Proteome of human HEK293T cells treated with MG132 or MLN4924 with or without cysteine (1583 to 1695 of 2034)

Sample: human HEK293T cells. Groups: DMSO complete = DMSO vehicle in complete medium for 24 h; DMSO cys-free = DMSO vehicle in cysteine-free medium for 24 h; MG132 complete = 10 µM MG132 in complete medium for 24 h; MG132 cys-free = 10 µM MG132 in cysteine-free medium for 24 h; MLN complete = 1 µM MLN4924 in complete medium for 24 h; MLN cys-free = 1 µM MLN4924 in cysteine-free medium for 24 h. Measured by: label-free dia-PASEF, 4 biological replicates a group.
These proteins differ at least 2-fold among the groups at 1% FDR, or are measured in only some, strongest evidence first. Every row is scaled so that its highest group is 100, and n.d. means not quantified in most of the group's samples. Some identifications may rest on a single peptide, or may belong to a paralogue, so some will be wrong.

• MOB-like protein phocein (MOB4)  DMSO complete = 51, DMSO cys-free = 53, MG132 complete = 73, MG132 cys-free = 100, MLN complete = 46, MLN cys-free = 60
• Dynein light chain Tctex-type 3 (DYNLT3)  DMSO complete = 65, DMSO cys-free = 52, MG132 complete = 89, MG132 cys-free = 100, MLN complete = 42, MLN cys-free = 55
• Dolichyl-diphosphooligosaccharide--protein glycosyltransferase subunit MAGT1 (MAGT1)  DMSO complete = 50, DMSO cys-free = 35, MG132 complete = 91, MG132 cys-free = 100, MLN complete = 51, MLN cys-free = 74
• FH1/FH2 domain-containing protein 1 (FHOD1)  DMSO complete = 78, DMSO cys-free = 86, MG132 complete = 49, MG132 cys-free = 55, MLN complete = 100, MLN cys-free = 93
• Protein YIF1B (YIF1B)  DMSO complete = 62, DMSO cys-free = 68, MG132 complete = 43, MG132 cys-free = 52, MLN complete = 84, MLN cys-free = 100
• Vesicle-trafficking protein SEC22b (SEC22B)  DMSO complete = 50, DMSO cys-free = 45, MG132 complete = 64, MG132 cys-free = 100, MLN complete = 73, MLN cys-free = 77
• Elongation factor Ts, mitochondrial (TSFM)  DMSO complete = 50, DMSO cys-free = 70, MG132 complete = 77, MG132 cys-free = 100, MLN complete = 44, MLN cys-free = 62
• EEIG family member 2 (EEIG2)  DMSO complete = 45, DMSO cys-free = 58, MG132 complete = 61, MG132 cys-free = 58, MLN complete = 100, MLN cys-free = 94
• Bcl-2-binding component 3, isoforms 3/4 (BBC3)  DMSO complete = 42, DMSO cys-free = n.d., MG132 complete = 100, MG132 cys-free = 69, MLN complete = 78, MLN cys-free = 70
• Tyrosine-protein kinase Lyn (LYN)  DMSO complete = 60, DMSO cys-free = 34, MG132 complete = 78, MG132 cys-free = 100, MLN complete = 66, MLN cys-free = 89
• Threonylcarbamoyladenosine tRNA methylthiotransferase (CDKAL1)  DMSO complete = 38, DMSO cys-free = 37, MG132 complete = 70, MG132 cys-free = 100, MLN complete = 48, MLN cys-free = 54
• Fibronectin type-III domain-containing protein 3A (FNDC3A)  DMSO complete = 46, DMSO cys-free = 72, MG132 complete = 88, MG132 cys-free = 100, MLN complete = 49, MLN cys-free = 42
• Microtubule-associated protein 2 (MAP2)  DMSO complete = 49, DMSO cys-free = n.d., MG132 complete = 35, MG132 cys-free = 75, MLN complete = 76, MLN cys-free = 100
• E3 ubiquitin-protein ligase RNF34 (RNF34)  DMSO complete = 69, DMSO cys-free = 55, MG132 complete = 78, MG132 cys-free = 43, MLN complete = 100, MLN cys-free = 77
• Large ribosomal subunit protein P1 (RPLP1)  DMSO complete = 100, DMSO cys-free = 93, MG132 complete = 61, MG132 cys-free = 45, MLN complete = 68, MLN cys-free = 71
• CTP synthase 2 (CTPS2)  DMSO complete = 47, DMSO cys-free = 30, MG132 complete = 61, MG132 cys-free = 100, MLN complete = 43, MLN cys-free = 68
• 26S proteasome regulatory subunit 4 (PSMC1)  DMSO complete = 56, DMSO cys-free = 62, MG132 complete = 88, MG132 cys-free = 100, MLN complete = 48, MLN cys-free = 63
• Protein transport protein Sec61 subunit gamma (SEC61G)  DMSO complete = 44, DMSO cys-free = 44, MG132 complete = 88, MG132 cys-free = 100, MLN complete = 77, MLN cys-free = 88
• Proline and serine-rich protein 3 (PROSER3)  DMSO complete = 84, DMSO cys-free = 73, MG132 complete = 49, MG132 cys-free = 54, MLN complete = 96, MLN cys-free = 100
• Transcription factor A, mitochondrial (TFAM)  DMSO complete = 66, DMSO cys-free = 100, MG132 complete = 59, MG132 cys-free = 48, MLN complete = 46, MLN cys-free = 53
• Cadherin-1 (CDH1)  DMSO complete = 100, DMSO cys-free = 76, MG132 complete = 55, MG132 cys-free = 47, MLN complete = 76, MLN cys-free = 56
• Exosome complex component RRP4 (EXOSC2)  DMSO complete = 56, DMSO cys-free = 40, MG132 complete = 75, MG132 cys-free = 100, MLN complete = 44, MLN cys-free = 61
• Serine/threonine-protein kinase MRCK beta (CDC42BPB)  DMSO complete = 81, DMSO cys-free = 100, MG132 complete = 54, MG132 cys-free = 49, MLN complete = 57, MLN cys-free = 49
• Hexokinase-1 (HK1)  DMSO complete = 44, DMSO cys-free = 45, MG132 complete = 72, MG132 cys-free = 100, MLN complete = 48, MLN cys-free = 61
• Cytosol aminopeptidase (LAP3)  DMSO complete = 64, DMSO cys-free = 100, MG132 complete = 72, MG132 cys-free = 82, MLN complete = 46, MLN cys-free = 54
• Protein RER1 (RER1)  DMSO complete = 40, DMSO cys-free = n.d., MG132 complete = 50, MG132 cys-free = 100, MLN complete = 37, MLN cys-free = 60
• Intraflagellar transport protein 57 homolog (IFT57)  DMSO complete = 79, DMSO cys-free = 79, MG132 complete = 91, MG132 cys-free = 100, MLN complete = 49, MLN cys-free = 46
• Mediator of RNA polymerase II transcription subunit 17 (MED17)  DMSO complete = n.d., DMSO cys-free = 48, MG132 complete = 69, MG132 cys-free = 100, MLN complete = 57, MLN cys-free = 60
• Serine/threonine-protein phosphatase 2A catalytic subunit beta isoform (PPP2CB)  DMSO complete = 53, DMSO cys-free = 44, MG132 complete = 75, MG132 cys-free = 100, MLN complete = 55, MLN cys-free = 67
• Mis18-binding protein 1 (MIS18BP1)  DMSO complete = 60, DMSO cys-free = 64, MG132 complete = 78, MG132 cys-free = 43, MLN complete = 100, MLN cys-free = 82
• Protein MAK16 homolog (MAK16)  DMSO complete = 84, DMSO cys-free = 91, MG132 complete = 62, MG132 cys-free = 48, MLN complete = 100, MLN cys-free = 71
• Syntaxin-binding protein 2 (STXBP2)  DMSO complete = n.d., DMSO cys-free = 43, MG132 complete = 65, MG132 cys-free = 100, MLN complete = 44, MLN cys-free = 69
• Krueppel-like factor 6 (KLF6)  DMSO complete = n.d., DMSO cys-free = n.d., MG132 complete = 40, MG132 cys-free = 100, MLN complete = n.d., MLN cys-free = n.d.
• Pyridoxal kinase (PDXK)  DMSO complete = 58, DMSO cys-free = 44, MG132 complete = 74, MG132 cys-free = 100, MLN complete = 52, MLN cys-free = 58
• CTP synthase 1 (CTPS1)  DMSO complete = 55, DMSO cys-free = 43, MG132 complete = 72, MG132 cys-free = 100, MLN complete = 51, MLN cys-free = 64
• Leucine-rich repeat and calponin homology domain-containing protein 2 (LRCH2)  DMSO complete = 63, DMSO cys-free = 67, MG132 complete = 48, MG132 cys-free = 51, MLN complete = 90, MLN cys-free = 100
• cAMP-dependent protein kinase inhibitor beta (PKIB)  DMSO complete = 100, DMSO cys-free = n.d., MG132 complete = 43, MG132 cys-free = n.d., MLN complete = 55, MLN cys-free = n.d.
• Estradiol 17-beta-dehydrogenase 11 (HSD17B11)  DMSO complete = n.d., DMSO cys-free = n.d., MG132 complete = 44, MG132 cys-free = 100, MLN complete = n.d., MLN cys-free = n.d.
• Coiled-coil domain-containing protein 71 (CCDC71)  DMSO complete = 38, DMSO cys-free = n.d., MG132 complete = 63, MG132 cys-free = 88, MLN complete = 100, MLN cys-free = 69
• Small ribosomal subunit protein bS16m (MRPS16)  DMSO complete = 48, DMSO cys-free = 39, MG132 complete = 58, MG132 cys-free = 100, MLN complete = 56, MLN cys-free = 89
• Zinc finger protein 33A (ZNF33A)  DMSO complete = 100, DMSO cys-free = 85, MG132 complete = 55, MG132 cys-free = 41, MLN complete = 70, MLN cys-free = 68
• Vitamin K epoxide reductase complex subunit 1-like protein 1 (VKORC1L1)  DMSO complete = 47, DMSO cys-free = 41, MG132 complete = 100, MG132 cys-free = 83, MLN complete = 34, MLN cys-free = 78
• Coatomer subunit gamma-2 (COPG2)  DMSO complete = 56, DMSO cys-free = 42, MG132 complete = 67, MG132 cys-free = 100, MLN complete = 45, MLN cys-free = 60
• Fibroblast growth factor receptor substrate 2 (FRS2)  DMSO complete = 63, DMSO cys-free = 51, MG132 complete = 100, MG132 cys-free = 70, MLN complete = 59, MLN cys-free = 46
• Zinc finger protein 76 (ZNF76)  DMSO complete = 88, DMSO cys-free = 100, MG132 complete = 65, MG132 cys-free = 50, MLN complete = 49, MLN cys-free = 79
• Ubiquitin-conjugating enzyme E2 D3 (UBE2D3/UBE2D2)  DMSO complete = 52, DMSO cys-free = 40, MG132 complete = 79, MG132 cys-free = 100, MLN complete = 54, MLN cys-free = 60
• Exosome complex component RRP46 (EXOSC5)  DMSO complete = 46, DMSO cys-free = 40, MG132 complete = 79, MG132 cys-free = 100, MLN complete = 35, MLN cys-free = 52
• Glutathione-specific gamma-glutamylcyclotransferase 1 (CHAC1)  DMSO complete = n.d., DMSO cys-free = n.d., MG132 complete = 48, MG132 cys-free = 100, MLN complete = n.d., MLN cys-free = 41
• Histone deacetylase 1 (HDAC1)  DMSO complete = 45, DMSO cys-free = 57, MG132 complete = 81, MG132 cys-free = 100, MLN complete = 82, MLN cys-free = 94
• tRNA (adenine(58)-N(1))-methyltransferase catalytic subunit TRMT61A (TRMT61A)  DMSO complete = 56, DMSO cys-free = 78, MG132 complete = 100, MG132 cys-free = 86, MLN complete = 45, MLN cys-free = 55
• Tubulin beta-6 chain (TUBB6)  DMSO complete = 53, DMSO cys-free = 45, MG132 complete = 63, MG132 cys-free = 100, MLN complete = 71, MLN cys-free = 80
• E2F-associated phosphoprotein (EAPP)  DMSO complete = 83, DMSO cys-free = 72, MG132 complete = 74, MG132 cys-free = 48, MLN complete = 85, MLN cys-free = 100
• Neutral alpha-glucosidase AB (GANAB)  DMSO complete = 47, DMSO cys-free = 35, MG132 complete = 83, MG132 cys-free = 92, MLN complete = 72, MLN cys-free = 100
• ETS translocation variant 3 (ETV3)  DMSO complete = n.d., DMSO cys-free = n.d., MG132 complete = 100, MG132 cys-free = 100, MLN complete = 49, MLN cys-free = 46
• Tetratricopeptide repeat protein 5 (TTC5)  DMSO complete = 49, DMSO cys-free = 69, MG132 complete = 86, MG132 cys-free = 100, MLN complete = 47, MLN cys-free = 61
• Mitochondrial disaggregase (CLPB)  DMSO complete = 70, DMSO cys-free = 82, MG132 complete = 84, MG132 cys-free = 100, MLN complete = 46, MLN cys-free = 53
• E3 ubiquitin-protein ligase RNF181 (RNF181)  DMSO complete = 68, DMSO cys-free = 62, MG132 complete = 100, MG132 cys-free = 78, MLN complete = 63, MLN cys-free = 49
• Dolichol-phosphate mannosyltransferase subunit 1 (DPM1)  DMSO complete = 38, DMSO cys-free = 47, MG132 complete = 63, MG132 cys-free = 100, MLN complete = 45, MLN cys-free = 64
• Serine/threonine-protein phosphatase PP1-beta catalytic subunit (PPP1CB)  DMSO complete = 57, DMSO cys-free = 36, MG132 complete = 78, MG132 cys-free = 100, MLN complete = 71, MLN cys-free = 87
• pre-rRNA 2'-O-ribose RNA methyltransferase FTSJ3 (FTSJ3)  DMSO complete = 63, DMSO cys-free = 100, MG132 complete = 63, MG132 cys-free = 41, MLN complete = 90, MLN cys-free = 71
• Rhox homeobox family member 1 pseudogene 3 (RHOXF1P3)  DMSO complete = 100, DMSO cys-free = 66, MG132 complete = 52, MG132 cys-free = 48, MLN complete = 68, MLN cys-free = 78
• Putative E3 ubiquitin-protein ligase UBR7 (UBR7)  DMSO complete = 100, DMSO cys-free = 68, MG132 complete = 56, MG132 cys-free = 42, MLN complete = 81, MLN cys-free = 77
• GTPase HRas (HRAS)  DMSO complete = 43, DMSO cys-free = 44, MG132 complete = 90, MG132 cys-free = 100, MLN complete = 93, MLN cys-free = 89
• Splicing factor 3B subunit 5 (SF3B5)  DMSO complete = 100, DMSO cys-free = 58, MG132 complete = 49, MG132 cys-free = 42, MLN complete = 69, MLN cys-free = 73
• Actin, cytoplasmic 1 (ACTB)  DMSO complete = 74, DMSO cys-free = 93, MG132 complete = 43, MG132 cys-free = 66, MLN complete = 100, MLN cys-free = 85
• Eukaryotic translation initiation factor 4 gamma 3 (EIF4G3)  DMSO complete = 72, DMSO cys-free = 100, MG132 complete = 61, MG132 cys-free = 45, MLN complete = 64, MLN cys-free = 67
• Homeobox protein Hox-A9 (HOXA9)  DMSO complete = 53, DMSO cys-free = 52, MG132 complete = 70, MG132 cys-free = 100, MLN complete = 42, MLN cys-free = 46
• PH and SEC7 domain-containing protein 3 (PSD3)  DMSO complete = 77, DMSO cys-free = 100, MG132 complete = 43, MG132 cys-free = 36, MLN complete = 81, MLN cys-free = n.d.
• Peflin (PEF1)  DMSO complete = 53, DMSO cys-free = 49, MG132 complete = 86, MG132 cys-free = 100, MLN complete = 89, MLN cys-free = 89
• DNA replication licensing factor MCM5 (MCM5)  DMSO complete = 54, DMSO cys-free = 38, MG132 complete = 73, MG132 cys-free = 100, MLN complete = 77, MLN cys-free = 95
• SOSS complex subunit B1 (NABP2)  DMSO complete = 58, DMSO cys-free = 39, MG132 complete = 62, MG132 cys-free = 100, MLN complete = 49, MLN cys-free = 68
• DNA cross-link repair 1A protein (DCLRE1A)  DMSO complete = 100, DMSO cys-free = 73, MG132 complete = 60, MG132 cys-free = 39, MLN complete = 63, MLN cys-free = 70
• Unconventional myosin-IXb (MYO9B)  DMSO complete = 58, DMSO cys-free = 100, MG132 complete = 46, MG132 cys-free = 42, MLN complete = 66, MLN cys-free = 62
• Proline-serine-threonine phosphatase-interacting protein 2 (PSTPIP2)  DMSO complete = 43, DMSO cys-free = 64, MG132 complete = 75, MG132 cys-free = 100, MLN complete = 62, MLN cys-free = 58
• A-kinase-interacting protein 1 (AKIP1)  DMSO complete = 40, DMSO cys-free = n.d., MG132 complete = 100, MG132 cys-free = 87, MLN complete = 43, MLN cys-free = 48
• MAD2L1-binding protein (MAD2L1BP)  DMSO complete = 54, DMSO cys-free = 43, MG132 complete = 42, MG132 cys-free = 60, MLN complete = 100, MLN cys-free = 41
• CCR4-NOT transcription complex subunit 8 (CNOT8)  DMSO complete = 54, DMSO cys-free = 60, MG132 complete = 100, MG132 cys-free = 90, MLN complete = 55, MLN cys-free = 49
• Interleukin enhancer-binding factor 2 (ILF2)  DMSO complete = 56, DMSO cys-free = 40, MG132 complete = 76, MG132 cys-free = 100, MLN complete = 59, MLN cys-free = 73
• Proteasome subunit beta type-2 (PSMB2)  DMSO complete = 56, DMSO cys-free = 42, MG132 complete = 66, MG132 cys-free = 100, MLN complete = 60, MLN cys-free = 75
• Cysteine-rich protein 2 (CRIP2)  DMSO complete = 100, DMSO cys-free = 74, MG132 complete = 64, MG132 cys-free = 50, MLN complete = 66, MLN cys-free = 60
• ADP-ribosylation factor 6 (ARF6)  DMSO complete = 46, DMSO cys-free = 43, MG132 complete = 78, MG132 cys-free = 88, MLN complete = 65, MLN cys-free = 100
• IST1 homolog (IST1)  DMSO complete = 74, DMSO cys-free = 100, MG132 complete = 98, MG132 cys-free = 86, MLN complete = 47, MLN cys-free = 47
• NADH dehydrogenase [ubiquinone] iron-sulfur protein 3, mitochondrial (NDUFS3)  DMSO complete = 58, DMSO cys-free = 64, MG132 complete = 70, MG132 cys-free = 100, MLN complete = 44, MLN cys-free = 62
• Aldehyde dehydrogenase family 3 member A2 (ALDH3A2)  DMSO complete = 78, DMSO cys-free = 51, MG132 complete = 69, MG132 cys-free = 100, MLN complete = 37, MLN cys-free = 60
• Serine incorporator 3 (SERINC3)  DMSO complete = 38, DMSO cys-free = n.d., MG132 complete = 100, MG132 cys-free = 71, MLN complete = n.d., MLN cys-free = 50
• c-Myc-binding protein (MYCBP)  DMSO complete = 100, DMSO cys-free = 63, MG132 complete = 50, MG132 cys-free = 45, MLN complete = 81, MLN cys-free = 84
• T-complex protein 1 subunit delta (CCT4)  DMSO complete = 52, DMSO cys-free = 47, MG132 complete = 70, MG132 cys-free = 100, MLN complete = 48, MLN cys-free = 57
• Protein HIRA (HIRA)  DMSO complete = 60, DMSO cys-free = 74, MG132 complete = 36, MG132 cys-free = 70, MLN complete = 100, MLN cys-free = 58
• Protein sprouty homolog 1 (SPRY1)  DMSO complete = 100, DMSO cys-free = 90, MG132 complete = 62, MG132 cys-free = 48, MLN complete = 58, MLN cys-free = 54
• Dynein regulatory complex protein 8 (EFCAB2)  DMSO complete = 59, DMSO cys-free = 55, MG132 complete = 100, MG132 cys-free = 89, MLN complete = 37, MLN cys-free = 66
• Eukaryotic translation initiation factor 3 subunit K (EIF3K)  DMSO complete = 52, DMSO cys-free = 43, MG132 complete = 74, MG132 cys-free = 100, MLN complete = 51, MLN cys-free = 67
• Conserved oligomeric Golgi complex subunit 5 (COG5)  DMSO complete = 65, DMSO cys-free = 100, MG132 complete = 85, MG132 cys-free = 79, MLN complete = 35, MLN cys-free = 34
• ATP synthase F(1) complex subunit gamma, mitochondrial (ATP5F1C)  DMSO complete = 63, DMSO cys-free = 70, MG132 complete = 88, MG132 cys-free = 100, MLN complete = 48, MLN cys-free = 73
• tRNA (guanine(27)-N(2))-dimethyltransferase (TRMT1L)  DMSO complete = 81, DMSO cys-free = 100, MG132 complete = 53, MG132 cys-free = 53, MLN complete = 55, MLN cys-free = 47
• Eukaryotic initiation factor 4A-II (EIF4A2)  DMSO complete = 47, DMSO cys-free = 41, MG132 complete = 67, MG132 cys-free = 100, MLN complete = 46, MLN cys-free = 55
• Protein chibby homolog 1 (CBY1)  DMSO complete = 48, DMSO cys-free = 49, MG132 complete = 100, MG132 cys-free = 84, MLN complete = 51, MLN cys-free = 70
• WD40 repeat-containing protein SMU1 (SMU1)  DMSO complete = 46, DMSO cys-free = 42, MG132 complete = 82, MG132 cys-free = 100, MLN complete = 59, MLN cys-free = 70
• Aprataxin and PNK-like factor (APLF)  DMSO complete = 96, DMSO cys-free = 100, MG132 complete = 71, MG132 cys-free = 50, MLN complete = 47, MLN cys-free = 86
• THAP domain-containing protein 11 (THAP11)  DMSO complete = 90, DMSO cys-free = 64, MG132 complete = 79, MG132 cys-free = 48, MLN complete = 100, MLN cys-free = 82
• T-complex protein 1 subunit theta (CCT8)  DMSO complete = 55, DMSO cys-free = 48, MG132 complete = 76, MG132 cys-free = 100, MLN complete = 47, MLN cys-free = 57
• Coiled-coil domain-containing protein 82 (CCDC82)  DMSO complete = 62, DMSO cys-free = 72, MG132 complete = 100, MG132 cys-free = 69, MLN complete = 45, MLN cys-free = 47
• Small ribosomal subunit protein uS9m (MRPS9)  DMSO complete = 88, DMSO cys-free = 51, MG132 complete = 61, MG132 cys-free = 100, MLN complete = 49, MLN cys-free = 39
• Trifunctional purine biosynthetic protein adenosine-3 (GART)  DMSO complete = 53, DMSO cys-free = 42, MG132 complete = 71, MG132 cys-free = 100, MLN complete = 51, MLN cys-free = 67
• Mitochondrial import inner membrane translocase subunit Tim22 (TIMM22)  DMSO complete = 48, DMSO cys-free = n.d., MG132 complete = 82, MG132 cys-free = 100, MLN complete = n.d., MLN cys-free = 39
• Cystathionine beta-synthase (CBS)  DMSO complete = 80, DMSO cys-free = 95, MG132 complete = 79, MG132 cys-free = 100, MLN complete = 49, MLN cys-free = 71
• Zinc finger and BTB domain-containing protein 40 (ZBTB40)  DMSO complete = 42, DMSO cys-free = 51, MG132 complete = 100, MG132 cys-free = 81, MLN complete = 78, MLN cys-free = 62
• L-aminoadipate-semialdehyde dehydrogenase-phosphopantetheinyl transferase (AASDHPPT)  DMSO complete = 50, DMSO cys-free = 51, MG132 complete = 75, MG132 cys-free = 100, MLN complete = 45, MLN cys-free = 54
• Charged multivesicular body protein 6 (CHMP6)  DMSO complete = 47, DMSO cys-free = 52, MG132 complete = 89, MG132 cys-free = 100, MLN complete = 57, MLN cys-free = 73
• Coatomer subunit alpha (COPA)  DMSO complete = 49, DMSO cys-free = 45, MG132 complete = 76, MG132 cys-free = 100, MLN complete = 44, MLN cys-free = 59
• Ubiquitin carboxyl-terminal hydrolase 7 (USP7)  DMSO complete = 48, DMSO cys-free = 46, MG132 complete = 74, MG132 cys-free = 100, MLN complete = 44, MLN cys-free = 61
• Nuclear transcription factor Y subunit beta (NFYB)  DMSO complete = 100, DMSO cys-free = 74, MG132 complete = 61, MG132 cys-free = 47, MLN complete = 72, MLN cys-free = 74
• Protein SAAL1 (SAAL1)  DMSO complete = 49, DMSO cys-free = 63, MG132 complete = 79, MG132 cys-free = 100, MLN complete = 51, MLN cys-free = 65
• Mitochondrial adenyl nucleotide antiporter SLC25A24 (SLC25A24)  DMSO complete = 62, DMSO cys-free = 100, MG132 complete = 47, MG132 cys-free = 42, MLN complete = 45, MLN cys-free = 46